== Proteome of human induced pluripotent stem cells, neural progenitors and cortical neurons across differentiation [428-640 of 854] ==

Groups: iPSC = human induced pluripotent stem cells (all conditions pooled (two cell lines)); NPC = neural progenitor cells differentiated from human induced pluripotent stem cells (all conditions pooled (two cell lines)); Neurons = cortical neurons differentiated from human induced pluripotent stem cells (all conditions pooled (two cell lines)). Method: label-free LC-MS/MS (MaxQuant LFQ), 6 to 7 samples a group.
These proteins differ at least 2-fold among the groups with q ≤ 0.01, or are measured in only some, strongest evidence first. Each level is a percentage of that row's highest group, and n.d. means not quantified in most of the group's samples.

gene	accession	protein	iPSC	NPC	Neurons
VASP	P50552	Vasodilator-stimulated phosphoprotein	100	39	22
IGF2BP3	O00425	Insulin-like growth factor 2 mRNA-binding protein 3	100	70	35
PRDX6	P30041	Peroxiredoxin-6	100	58	27
MSI1	O43347	RNA-binding protein Musashi homolog 1	20	100	36
NCDN	Q9UBB6	Neurochondrin	24	22	100
HSP90AB1	P08238	Heat shock protein HSP 90-beta	100	49	41
ARL6IP5	O75915	PRA1 family protein 3	18	36	100
RSL1D1	O76021	Ribosomal L1 domain-containing protein 1	100	37	28
PTK7	Q13308	Inactive tyrosine-protein kinase 7	44	100	23
SET/SETSIP	Q01105	Protein SET	100	70	34
DEK	P35659	Protein DEK	47	100	27
SHMT2	P34897	Serine hydroxymethyltransferase, mitochondrial	100	48	36
GLMN	Q92990	Glomulin	100	38	27
AARS1	P49588	Alanine--tRNA ligase, cytoplasmic	100	31	36
GNL3	Q9BVP2	Guanine nucleotide-binding protein-like 3	100	36	20
FBL	P22087	rRNA 2'-O-methyltransferase fibrillarin	100	66	25
GEMIN5	Q8TEQ6	Gem-associated protein 5	100	21	20
PPP1CC	P36873	Serine/threonine-protein phosphatase PP1-gamma catalytic subunit	100	42	33
SYNE1	Q8NF91	Nesprin-1	77	100	22
YWHAH	Q04917	14-3-3 protein eta	54	37	100
RPL23	P62829	Large ribosomal subunit protein uL14	100	57	36
FTH1	P02794	Ferritin heavy chain	60	21	100
EBP	Q15125	3-beta-hydroxysteroid-Delta(8),Delta(7)-isomerase	64	21	100
PEBP1	P30086	Phosphatidylethanolamine-binding protein 1	34	40	100
PDIA6	Q15084	Protein disulfide-isomerase A6	67	100	41
SNX3	O60493	Sorting nexin-3	35	93	100
RPS15A	P62244	Small ribosomal subunit protein uS8	100	47	37
ABRACL	Q9P1F3	Costars family protein ABRACL	100	40	16
TXNDC5	Q8NBS9	Thioredoxin domain-containing protein 5	100	93	38
HSPB1	P04792	Heat shock protein beta-1	100	18	41
API5	Q9BZZ5	Apoptosis inhibitor 5	100	82	28
VAPA	Q9P0L0	Vesicle-associated membrane protein-associated protein A	28	69	100
MTPN	P58546	Myotrophin	35	95	100
SGTA	O43765	Small glutamine-rich tetratricopeptide repeat-containing protein alpha	33	52	100
COPS8	Q99627	COP9 signalosome complex subunit 8	21	44	100
ARPC5	O15511	Actin-related protein 2/3 complex subunit 5	30	69	100
RPS14	P62263	Small ribosomal subunit protein uS11	100	70	34
RPL12	P30050	Large ribosomal subunit protein uL11	100	61	42
CLIP2	Q9UDT6	CAP-Gly domain-containing linker protein 2	n.d.	24	100
REXO2	Q9Y3B8	Oligoribonuclease, mitochondrial	100	34	n.d.
CLASP2	O75122	CLIP-associating protein 2	22	33	100
EEF1D	P29692	Elongation factor 1-delta	89	100	40
ERGIC1	Q969X5	Endoplasmic reticulum-Golgi intermediate compartment protein 1	19	48	100
SNRPD2	P62316	Small nuclear ribonucleoprotein Sm D2	75	100	32
SEPTIN2	Q15019	Septin-2	49	100	40
NDUFA4	O00483	Cytochrome c oxidase subunit NDUFA4	100	34	40
RPL3	P39023	Large ribosomal subunit protein uL3	100	58	37
MEST	Q5EB52	Mesoderm-specific transcript homolog protein	14	79	100
BTF3	P20290	Transcription factor BTF3	78	100	21
PPM1E	Q8WY54	Protein phosphatase 1E	22	76	100
BCCIP	Q9P287	BRCA2 and CDKN1A-interacting protein	100	63	29
RPS18	P62269	Small ribosomal subunit protein uS13	100	56	37
RPL26/RPL26L1	P61254	Large ribosomal subunit protein uL24	100	31	36
PFDN2	Q9UHV9	Prefoldin subunit 2	30	78	100
CDH2	P19022	Cadherin-2	n.d.	27	100
GRB2	P62993	Growth factor receptor-bound protein 2	35	62	100
EIF3I	Q13347	Eukaryotic translation initiation factor 3 subunit I	100	68	42
VPS35	Q96QK1	Vacuolar protein sorting-associated protein 35	19	32	100
GCN1	Q92616	Stalled ribosome sensor GCN1	100	68	23
S100A11	P31949	Protein S100-A11	100	30	15
TOP2B	Q02880	DNA topoisomerase 2-beta	24	38	100
STMN1	P16949	Stathmin	30	74	100
PCYOX1L	Q8NBM8	Prenylcysteine oxidase 1-like	22	n.d.	100
RNH1	P13489	Ribonuclease inhibitor	31	100	84
SUCLG1	P53597	Succinate--CoA ligase [ADP/GDP-forming] subunit alpha, mitochondrial	33	49	100
ACO2	Q99798	Aconitate hydratase, mitochondrial	41	57	100
ANP32B	Q92688	Acidic leucine-rich nuclear phosphoprotein 32 family member B	45	100	28
KIF2C	Q99661	Kinesin-like protein KIF2C	100	31	n.d.
CENPV	Q7Z7K6	Centromere protein V	31	90	100
SFN	P31947	14-3-3 protein sigma	46	34	100
EIF3L	Q9Y262	Eukaryotic translation initiation factor 3 subunit L	100	31	28
RPL7	P18124	Large ribosomal subunit protein uL30	100	52	42
PGRMC1	O00264	Membrane-associated progesterone receptor component 1	77	37	100
EIF2S1	P05198	Eukaryotic translation initiation factor 2 subunit 1	100	59	38
TPM3	P06753	Tropomyosin alpha-3 chain	100	90	33
AKR1B1	P15121	Aldo-keto reductase family 1 member B1	26	33	100
ZYX	Q15942	Zyxin	58	100	27
EEF2	P13639	Elongation factor 2	100	54	36
STX12	Q86Y82	Syntaxin-12	25	32	100
ATP5MG	O75964	ATP synthase F(0) complex subunit g, mitochondrial	51	34	100
RRM1	P23921	Ribonucleoside-diphosphate reductase large subunit	70	100	25
GAA	P10253	Lysosomal alpha-glucosidase	35	73	100
EIF3A	Q14152	Eukaryotic translation initiation factor 3 subunit A	100	54	37
RPS8	P62241	Small ribosomal subunit protein eS8	100	58	42
POLR2H	P52434	DNA-directed RNA polymerases I, II, and III subunit RPABC3	100	45	32
IDI1	Q13907	Isopentenyl-diphosphate Delta-isomerase 1	29	100	92
PACS1	Q6VY07	Phosphofurin acidic cluster sorting protein 1	n.d.	25	100
IARS1	P41252	Isoleucine--tRNA ligase, cytoplasmic	100	32	40
FAHD1	Q6P587	Oxaloacetate tautomerase FAHD1, mitochondrial	30	35	100
MYH10	P35580	Myosin-10	35	100	49
PMPCB	O75439	Mitochondrial-processing peptidase subunit beta	100	38	23
EEF1E1	O43324	Eukaryotic translation elongation factor 1 epsilon-1	100	42	39
EIF4G1	Q04637	Eukaryotic translation initiation factor 4 gamma 1	100	70	35
BCLAF1	Q9NYF8	Bcl-2-associated transcription factor 1	37	32	100
RPS19	P39019	Small ribosomal subunit protein eS19	100	58	33
SALL2	Q9Y467	Sal-like protein 2	35	n.d.	100
NAMPT	P43490	Nicotinamide phosphoribosyltransferase	100	38	34
RSU1	Q15404	Ras suppressor protein 1	77	100	24
CRK	P46108	Adapter molecule crk	29	49	100
MPST	P25325	3-mercaptopyruvate sulfurtransferase	100	87	26
DDX47	Q9H0S4	Probable ATP-dependent RNA helicase DDX47	100	58	30
MARS1	P56192	Methionine--tRNA ligase, cytoplasmic	100	27	44
RPS27/RPS27L	P42677	Small ribosomal subunit protein eS27	100	54	36
FSCN1	Q16658	Fascin	50	44	100
ABCF1	Q8NE71	ATP-binding cassette sub-family F member 1	100	39	19
MACF1	Q9UPN3	Microtubule-actin cross-linking factor 1, isoforms 1/2/3/4/5	36	100	86
THUMPD1	Q9NXG2	THUMP domain-containing protein 1	100	51	27
POLD1	P28340	DNA polymerase delta catalytic subunit	100	28	n.d.
GNG2	P59768	Guanine nucleotide-binding protein G(I)/G(S)/G(O) subunit gamma-2	n.d.	18	100
PRPF40A	O75400	Pre-mRNA-processing factor 40 homolog A	100	57	24
HSD17B10	Q99714	3-hydroxyacyl-CoA dehydrogenase type-2	30	73	100
IGF2BP2	Q9Y6M1	Insulin-like growth factor 2 mRNA-binding protein 2	36	100	39
YWHAQ	P27348	14-3-3 protein theta	30	41	100
H3-7	Q5TEC6	Histone H3-7	25	67	100
LIN7C	Q9NUP9	Protein lin-7 homolog C	51	22	100
SLC25A13	Q9UJS0	Electrogenic aspartate/glutamate antiporter SLC25A13, mitochondrial	100	39	31
SLC25A22	Q9H936	Mitochondrial glutamate carrier 1	31	35	100
CKAP4	Q07065	Cytoskeleton-associated protein 4	46	100	97
SH3PXD2B	A1X283	SH3 and PX domain-containing protein 2B	n.d.	100	18
RPL36	Q9Y3U8	Large ribosomal subunit protein eL36	100	52	34
IDH3A	P50213	Isocitrate dehydrogenase [NAD] subunit alpha, mitochondrial	28	35	100
APMAP	Q9HDC9	Adipocyte plasma membrane-associated protein	38	49	100
TPM4	P67936	Tropomyosin alpha-4 chain	80	100	35
SNRPD1	P62314	Small nuclear ribonucleoprotein Sm D1	88	100	41
XRN2	Q9H0D6	5'-3' exoribonuclease 2	100	50	33
RPS7	P62081	Small ribosomal subunit protein eS7	100	81	40
HYOU1	Q9Y4L1	Hypoxia up-regulated protein 1	39	71	100
CYRIB	Q9NUQ9	CYFIP-related Rac1 interactor B	21	55	100
PDCD11	Q14690	Protein RRP5 homolog	100	24	n.d.
RPS9	P46781	Small ribosomal subunit protein uS4	100	43	41
DBNL	Q9UJU6	Drebrin-like protein	37	100	92
PCSK1N	Q9UHG2	ProSAAS	n.d.	19	100
LMNB1	P20700	Lamin-B1	42	100	55
ACSL3	O95573	Fatty acid CoA ligase Acsl3	100	33	79
WDR18	Q9BV38	WD repeat-containing protein 18	100	52	40
RPL13	P26373	Large ribosomal subunit protein eL13	100	53	38
HAGH	Q16775	Hydroxyacylglutathione hydrolase, mitochondrial	n.d.	41	100
ANXA6	P08133	Annexin A6	90	100	35
NAT10	Q9H0A0	RNA cytidine acetyltransferase	100	27	21
APP	P05067	Amyloid-beta precursor protein	28	47	100
KIDINS220	Q9ULH0	Kinase D-interacting substrate of 220 kDa	23	n.d.	100
RAB39A	Q14964	Ras-related protein Rab-39A	n.d.	21	100
LYPLA2	O95372	Acyl-protein thioesterase 2	50	25	100
RPS13	P62277	Small ribosomal subunit protein uS15	100	78	41
MYO18A	Q92614	Unconventional myosin-XVIIIa	26	33	100
ATP5F1B	P06576	ATP synthase F(1) complex subunit beta, mitochondrial	42	43	100
KIF2A	O00139	Kinesin-like protein KIF2A	38	56	100
ETFA	P13804	Electron transfer flavoprotein subunit alpha, mitochondrial	41	80	100
H3-3A	P84243	Histone H3.3	23	45	100
TRA2A	Q13595	Transformer-2 protein homolog alpha	41	53	100
UQCRC2	P22695	Cytochrome b-c1 complex subunit 2, mitochondrial	55	35	100
GARS1	P41250	Glycine--tRNA ligase	100	38	62
SH3GLB2	Q9NR46	Endophilin-B2	26	53	100
RACK1	P63244	Small ribosomal subunit protein RACK1	100	48	44
RPL10A	P62906	Large ribosomal subunit protein uL1	100	54	37
RPL36A	P83881	Large ribosomal subunit protein eL42	100	50	29
NME2/NME2P1	P22392	Nucleoside diphosphate kinase B	100	80	41
DYNC1I2	Q13409	Cytoplasmic dynein 1 intermediate chain 2	39	66	100
CALM2	E7EMB3	Calmodulin	40	69	100
COL14A1	Q05707	Collagen alpha-1(XIV) chain	21	100	37
SCP2	P22307	Sterol carrier protein 2	38	100	70
TALDO1	P37837	Transaldolase	100	43	39
NPM1	P06748	Nucleophosmin	100	59	42
FKBP4	Q02790	Peptidyl-prolyl cis-trans isomerase FKBP4	100	44	46
RPS6	P62753	Small ribosomal subunit protein eS6	100	60	37
ATP5PD	O75947	ATP synthase peripheral stalk subunit d, mitochondrial	34	56	100
EIF3E	P60228	Eukaryotic translation initiation factor 3 subunit E	100	49	27
PHYHIPL	Q96FC7	Phytanoyl-CoA hydroxylase-interacting protein-like	n.d.	32	100
RBBP4	Q09028	Histone-binding protein RBBP4	75	100	39
KTN1	Q86UP2	Kinectin	29	100	74
GORASP2	Q9H8Y8	Golgi reassembly-stacking protein 2	31	37	100
PRCP	P42785	Lysosomal Pro-X carboxypeptidase	31	57	100
CUTA	O60888	Protein CutA	31	98	100
PCMT1	P22061	Protein-L-isoaspartate(D-aspartate) O-methyltransferase	31	34	100
FBLL1	A6NHQ2	RNA 2'-O-methyltransferase FBLL1	25	32	100
RPL17	P18621	Large ribosomal subunit protein uL22	100	81	42
RPL34	P49207	Large ribosomal subunit protein eL34	100	46	36
GLOD4	Q9HC38	Glyoxalase domain-containing protein 4	38	75	100
NOC2L	Q9Y3T9	Nucleolar complex protein 2 homolog	100	35	n.d.
RPL27A	P46776	Large ribosomal subunit protein uL15	100	54	32
TPP2	P29144	Tripeptidyl-peptidase 2	100	36	n.d.
CSDE1	O75534	Cold shock domain-containing protein E1	100	58	34
COX6C	P09669	Cytochrome c oxidase subunit 6C	100	25	33
GSTP1	P09211	Glutathione S-transferase P	100	69	48
NOP56	O00567	Nucleolar protein 56	100	42	99
NOL6	Q9H6R4	Nucleolar protein 6	100	31	27
GART	P22102	Trifunctional purine biosynthetic protein adenosine-3	100	57	46
DCTPP1	Q9H773	dCTP pyrophosphatase 1	100	42	35
UBE2O	Q9C0C9	(E3-independent) E2 ubiquitin-conjugating enzyme	100	82	25
PGM1	P36871	Phosphoglucomutase-1	100	24	36
RBM3	P98179	RNA-binding protein 3	32	100	55
RRAS2	P62070	Ras-related protein R-Ras2	100	n.d.	27
QDPR	P09417	Dihydropteridine reductase	34	49	100
CARM1	Q86X55	Histone-arginine methyltransferase CARM1	100	53	43
ITGAV	P06756	Integrin alpha-V	37	100	22
PMVK	Q15126	Phosphomevalonate kinase	26	53	100
LRP1	Q07954	Prolow-density lipoprotein receptor-related protein 1	27	n.d.	100
ZMYM2	Q9UBW7	Zinc finger MYM-type protein 2	100	34	n.d.
PITHD1	Q9GZP4	PITH domain-containing protein 1	28	n.d.	100
BOP1	Q14137	Ribosome biogenesis protein BOP1	100	47	29
RPA3	P35244	Replication protein A 14 kDa subunit	100	29	37
DARS1	P14868	Aspartate--tRNA ligase, cytoplasmic	100	35	56
MT-CO2	P00403	Cytochrome c oxidase subunit 2	100	28	26
CHD4	Q14839	Chromodomain-helicase-DNA-binding protein 4	100	83	37
GSTO1	P78417	Glutathione S-transferase omega-1	35	100	71
ASMTL	O95671	Probable bifunctional dTTP/UTP pyrophosphatase/methyltransferase protein	100	32	28
RRM2B	Q7LG56	Ribonucleoside-diphosphate reductase subunit M2 B	27	100	n.d.
DSTN	P60981	Destrin	37	55	100
PPA1	Q15181	Inorganic pyrophosphatase	41	93	100
YWHAZ	P63104	14-3-3 protein zeta/delta	45	49	100
SUPT16H	Q9Y5B9	FACT complex subunit SPT16	100	57	33
TOLLIP	Q9H0E2	Toll-interacting protein	28	50	100
GOT2	P00505	Aspartate aminotransferase, mitochondrial	52	42	100